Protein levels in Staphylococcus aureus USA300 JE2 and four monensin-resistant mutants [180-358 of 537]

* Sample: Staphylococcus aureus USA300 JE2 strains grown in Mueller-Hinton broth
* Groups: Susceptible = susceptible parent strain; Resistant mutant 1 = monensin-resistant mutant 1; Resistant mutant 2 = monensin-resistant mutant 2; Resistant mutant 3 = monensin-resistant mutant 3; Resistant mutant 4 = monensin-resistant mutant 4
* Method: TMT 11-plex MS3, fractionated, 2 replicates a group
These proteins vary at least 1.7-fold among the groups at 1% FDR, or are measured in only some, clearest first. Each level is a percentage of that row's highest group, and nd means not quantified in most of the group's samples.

gene	protein	Susceptible	Resistant mutant 1	Resistant mutant 2	Resistant mutant 3	Resistant mutant 4
SAOUHSC_02400	PTS system mannitol-specific EIICB component	32	29	100	43	56
SAOUHSC_00690	Uncharacterized protein	100	84	38	77	36
ndk	Nucleoside diphosphate kinase	33	68	100	50	70
arcA	Arginine deiminase	20	19	23	100	44
SAOUHSC_02995	Flavin_Reduct domain-containing protein	100	69	38	84	37
SAOUHSC_02742	Amino acid transporter, putative	100	70	36	29	30
SAOUHSC_01320	Homoserine dehydrogenase	100	59	36	42	40
sarR	HTH-type transcriptional regulator SarR	34	34	81	64	100
copZ	Copper chaperone CopZ	53	52	100	25	54
ald2	Alanine dehydrogenase 2	36	75	93	100	63
SAOUHSC_00426	Lipoprotein	100	54	38	43	35
ilvD	Dihydroxy-acid dehydratase	100	53	33	34	31
SAOUHSC_01855	UPF0478 protein SAOUHSC_01855	100	78	38	69	37
SAOUHSC_01918	Excalibur domain-containing protein	26	37	94	100	49
SAOUHSC_00180	Gfo/Idh/MocA family oxidoreductase	30	41	100	32	44
thrB	Homoserine kinase	100	53	31	38	35
hchA	Protein/nucleic acid deglycase HchA	100	75	34	73	37
mnhD1	Na(+)/H(+) antiporter subunit D1	41	34	100	51	67
folD	Bifunctional protein FolD	36	100	57	54	54
SAOUHSC_00135	DUF4242 domain-containing protein	97	100	37	54	41
SAOUHSC_00838	DUF1963 domain-containing protein	37	100	66	94	64
SAOUHSC_00927	Oligopeptide ABC transporter, substrate-binding protein, putative	100	74	43	46	37
SAOUHSC_02832	ABC transporter domain-containing protein	100	87	41	48	34
SAOUHSC_01399	Uncharacterized hydrolase SAOUHSC_01399	100	65	46	52	36
apt	Adenine phosphoribosyltransferase	80	93	100	40	36
SAOUHSC_01425	N-acetyltransferase domain-containing protein	65	77	36	100	37
SAOUHSC_00324	Ribosomal-protein-serine acetyltransferase, putative	100	53	38	52	39
SAOUHSC_02836	N-acetyltransferase domain-containing protein	33	51	76	100	72
SAOUHSC_03022	UPF0312 protein SAOUHSC_03022	100	80	54	63	35
SAOUHSC_00158	PTS system MurNAc-GlcNAc-specific EIIBC component	42	38	57	57	100
SAOUHSC_01712	AHS1 domain-containing protein	84	100	49	54	37
SAOUHSC_03041	Uncharacterized protein	35	49	72	100	86
SAOUHSC_02467	Alpha-acetolactate decarboxylase	84	90	41	100	38
SAOUHSC_01922	Uncharacterized protein	68	100	43	65	32
mnhF1	Na(+)/H(+) antiporter subunit F1	45	38	100	50	67
SAOUHSC_02373	L-aspartate--L-methionine ligase	100	69	40	53	34
SAOUHSC_00246	Drug transporter, putative	32	35	67	100	89
SAOUHSC_01707	Divalent metal cation transporter	63	100	42	62	33
SAOUHSC_01768	DNA-3-methyladenine glycosylase I	100	64	44	38	44
bioA	Adenosylmethionine-8-amino-7-oxononanoate aminotransferase	34	25	47	67	100
betA	Oxygen-dependent choline dehydrogenase	100	70	37	38	32
rsbV	Anti-sigma-B factor antagonist	100	90	46	70	38
arcC1	Carbamate kinase 1	39	40	100	76	60
SAOUHSC_02589	MurR/RpiR family transcriptional regulator	100	93	77	32	75
SAOUHSC_00058	MFS domain-containing protein	100	95	51	87	36
SAOUHSC_02648	L-lactate permease	47	36	73	74	100
SAOUHSC_01319	Aspartokinase	100	50	28	36	28
SAOUHSC_00897	GP-PDE domain-containing protein	30	49	100	38	55
SAOUHSC_01580	Phi PVL ORF 30-like protein	100	52	48	39	45
sspP	Staphopain A	30	48	92	47	100
SAOUHSC_02830	D-lactate dehydrogenase	95	70	83	100	39
mnhA1	Na(+)/H(+) antiporter subunit A1	41	40	100	51	66
hutH	Histidine ammonia-lyase	37	100	59	62	41
SAOUHSC_00717	DM13 domain-containing protein	76	74	73	36	100
SAOUHSC_00658	Phosphoenolpyruvate--glycerone phosphotransferase	38	60	96	82	100
SAOUHSC_01711	AHS2 domain-containing protein	70	100	46	60	34
SAOUHSC_00702	PPC domain-containing protein	53	100	48	52	36
SAOUHSC_00925	ABC transporter domain-containing protein	100	75	46	49	38
SAOUHSC_01991	ABC transporter, permease protein, putative	100	87	42	55	39
SAOUHSC_02241	Uncharacterized leukocidin-like protein 1	48	32	50	86	100
SAOUHSC_00716	DoxX family protein	58	49	61	40	100
SAOUHSC_02683	Assimilatory nitrite reductase	37	44	100	51	45
rot	HTH-type transcriptional regulator rot	36	45	100	72	68
SAOUHSC_01833	D-3-phosphoglycerate dehydrogenase	100	51	43	39	45
SAOUHSC_01979	HTH cro/C1-type domain-containing protein	41	56	100	85	84
leuA	2-isopropylmalate synthase	100	53	42	44	40
hisC	Histidinol-phosphate aminotransferase	100	56	42	57	38
SAOUHSC_02468	Acetolactate synthase, putative	78	90	38	100	42
SAOUHSC_00244	Uncharacterized protein	70	100	46	41	51
SAOUHSC_02450	PTS system lactose-specific EIICB component	72	53	34	69	100
prsA	Foldase protein PrsA	42	54	100	52	93
guaB	Inosine-5'-monophosphate dehydrogenase	100	61	57	40	58
lacC	Tagatose-6-phosphate kinase	73	40	34	55	100
mgrA	HTH-type transcriptional regulator MgrA	51	47	100	43	98
ptsG	PTS system glucose-specific EIICBA component	42	60	100	82	98
SAOUHSC_02461	Transcriptional regulator, merR family, putative	100	72	37	57	33
copA	Copper-exporting P-type ATPase	66	47	100	42	97
thiM	Hydroxyethylthiazole kinase	73	82	100	28	28
fdhD	Sulfur carrier protein FdhD	100	96	63	53	43
SAOUHSC_00191	Staphylococcal complement inhibitor	34	45	74	68	100
SAOUHSC_02839	L-serine dehydratase	39	82	54	100	60
SAOUHSC_02460	Aldo_ket_red domain-containing protein	100	74	47	51	43
SAOUHSC_00553	3-hexulose-6-phosphate synthase	97	100	43	86	42
SAOUHSC_00989	Aminotransferase	100	86	49	59	42
SAOUHSC_00319	Bac_luciferase domain-containing protein	87	68	43	100	47
SAOUHSC_02276	MutS domain V protein	43	64	97	54	100
SAOUHSC_01728	Bac_luciferase domain-containing protein	100	88	50	56	43
kdpD	Sensor histidine kinase KdpD	100	97	43	68	69
SAOUHSC_00686	Uncharacterized protein	100	81	42	78	47
SAOUHSC_00417	Hydrolase_4 domain-containing protein	47	43	87	100	93
dapB	4-hydroxy-tetrahydrodipicolinate reductase	100	57	34	38	38
pdp	Pyrimidine-nucleoside phosphorylase	43	62	98	100	77
SAOUHSC_02363	Putative aldehyde dehydrogenase	100	78	45	82	41
SAOUHSC_00200	Membrane protein, putative	38	38	100	84	98
SAOUHSC_02943	Citrate transporter, putative	44	69	100	44	99
lacA	Galactose-6-phosphate isomerase subunit LacA	84	51	36	54	100
SAOUHSC_02814	Integral membrane protein	90	100	47	43	49
atl	Bifunctional autolysin	100	53	37	60	42
nikB	Nickel import system permease protein NikB	100	75	41	50	47
dinG	3'-5' exonuclease DinG	87	83	44	94	100
SAOUHSC_00637	ABC transporter domain-containing protein	39	68	100	66	97
SAOUHSC_01825	Aminotran_5 domain-containing protein	41	60	50	100	58
SAOUHSC_02852	HTH lysR-type domain-containing protein	100	89	45	75	48
rpoE	Probable DNA-directed RNA polymerase subunit delta	71	83	94	44	100
SAOUHSC_02829	Putative NAD(P)H nitroreductase SAOUHSC_02829	96	100	56	75	45
SAOUHSC_00584	LXG domain-containing protein	78	100	42	50	59
SAOUHSC_02840	L-serine dehydratase	43	70	55	100	62
hutG	Formimidoylglutamase	97	100	45	99	44
SAOUHSC_00468	RidA family protein	100	80	52	72	42
SAOUHSC_02681	Nitrate reductase (quinone)	44	42	100	85	81
fhs	Formate--tetrahydrofolate ligase	44	85	91	63	100
hutU	Urocanate hydratase	53	45	41	100	90
pyrF	Orotidine 5'-phosphate decarboxylase	46	62	95	94	100
SAOUHSC_02975	PTS system, fructose-specific IIABC component, putative	51	64	100	35	47
SAOUHSC_02597	PTS system component, putative	32	59	100	37	45
trhO	tRNA uridine(34) hydroxylase	41	46	84	81	100
SAOUHSC_02779	DUF1413 domain-containing protein	88	96	42	100	38
nanA	N-acetylneuraminate lyase	38	66	100	64	59
SAOUHSC_01710	Acetyl-CoA carboxylase, biotin carboxyl carrier protein, putative	69	100	54	70	45
SAOUHSC_00490	7,8-dihydroneopterin aldolase	41	41	53	80	100
SAOUHSC_01990	Amino acid ABC transporter, ATP-binding protein, putative	100	82	52	49	42
SAOUHSC_02243	Uncharacterized leukocidin-like protein 2	55	34	43	100	91
SAOUHSC_00738	MFS domain-containing protein	89	41	100	69	82
SAOUHSC_02650	Uncharacterized lipoprotein SAOUHSC_02650	100	83	46	52	45
clfB	Clumping factor B	58	41	100	69	100
SAOUHSC_02264	Accessory gene regulator protein C	100	83	55	46	67
SAOUHSC_02154	ABC transporter, ATP-binding protein, putative	100	86	50	44	53
SAOUHSC_00749	Fe/B12 periplasmic-binding domain-containing protein	44	55	83	100	54
SAOUHSC_01969	YtxH domain-containing protein	100	82	47	74	46
sarA	Transcriptional regulator SarA	100	76	47	58	50
nnrD	ADP-dependent (S)-NAD(P)H-hydrate dehydratase	46	56	76	100	88
SAOUHSC_01852	Chorismate mutase domain-containing protein	100	52	49	53	43
SAOUHSC_00712	Aldo_ket_red domain-containing protein	100	95	44	82	48
alr1	Alanine racemase 1	100	83	46	52	51
SAOUHSC_01901	Transaldolase	54	53	100	49	98
ribBA	Riboflavin biosynthesis protein RibBA	47	61	92	80	100
lacB	Galactose-6-phosphate isomerase subunit LacB	100	60	36	56	98
SAOUHSC_01890	NAD_binding_9 domain-containing protein	100	95	50	97	45
sodA	Superoxide dismutase [Mn] 1	100	87	51	56	45
tarK	Teichoic acid ribitol-phosphate polymerase TarK	45	51	100	67	91
SAOUHSC_02662	PTS system sucrose-specific IIBC component	100	75	81	44	64
SAOUHSC_01306	LSM domain protein	52	44	89	62	100
SAOUHSC_00013	AB hydrolase-1 domain-containing protein	100	54	34	47	46
acpS	Holo-[acyl-carrier-protein] synthase	100	92	45	58	53
uppP	Undecaprenyl-diphosphatase	43	62	100	70	81
SAOUHSC_02731	Na_H_Exchanger domain-containing protein	100	47	54	59	52
aldH1	4,4'-diaponeurosporen-aldehyde dehydrogenase	100	63	47	54	61
esxB	Type VII secretion system extracellular protein B	86	100	43	40	54
SAOUHSC_00581	FAD-containing oxidoreductase	93	100	67	51	43
SAOUHSC_01800	Two-component response regulator, putative	98	100	49	72	53
SAOUHSC_01107	dITP/XTP pyrophosphatase	100	77	76	47	55
SAOUHSC_00634	ABC transporter, substrate-binding protein, putative	49	54	87	57	100
SAOUHSC_01978	UPF0754 membrane protein SAOUHSC_01978	100	86	54	99	49
SAOUHSC_02246	Fe/B12 periplasmic-binding domain-containing protein	47	58	78	59	100
bioB	Biotin synthase	52	48	81	58	100
SAOUHSC_00973	Uncharacterized protein	50	69	52	100	44
SAOUHSC_02808	Gluconate kinase	49	79	100	45	65
gpmA	2,3-bisphosphoglycerate-dependent phosphoglycerate mutase	47	66	69	100	96
SAOUHSC_00893	FMN oxidoreductase, putative	100	61	48	46	47
psuG	Pseudouridine-5'-phosphate glycosidase	39	43	58	100	66
SAOUHSC_02581	DUF1641 domain-containing protein	100	88	50	79	47
SAOUHSC_00972	Uncharacterized protein	53	82	58	100	46
tyrA	Prephenate dehydrogenase	100	71	50	63	47
SAOUHSC_02739	2-dehydropantoate 2-reductase	98	83	52	100	50
SAOUHSC_00663	N-acetyltransferase domain-containing protein	100	86	57	47	45
SAOUHSC_01742	(p)ppGpp synthase	100	69	49	49	51
SAOUHSC_00249	ABC transporter domain-containing protein	62	98	100	42	61
thiI	Probable tRNA sulfurtransferase	49	61	58	100	64
SAOUHSC_01802	Citrate synthase (unknown stereospecificity)	46	100	91	70	76
rsbW	Serine-protein kinase RsbW	100	91	52	77	50
SAOUHSC_00554	SIS domain protein	100	98	52	94	50
SAOUHSC_02125	His repressor	49	100	82	71	77
SAOUHSC_01794	Glyceraldehyde-3-phosphate dehydrogenase	50	59	68	97	100
SAOUHSC_00183	Membrane protein, putative	45	51	54	89	100
SAOUHSC_01884	Proline dehydrogenase	47	75	100	100	89
ssaA2	Staphylococcal secretory antigen ssaA2	53	70	37	100	39
sarT	HTH-type transcriptional regulator SarT	47	67	95	100	57
SAOUHSC_00139	Acyl-CoA dehydrogenase	100	100	48	60	50
parE	DNA topoisomerase 4 subunit B	49	73	68	100	75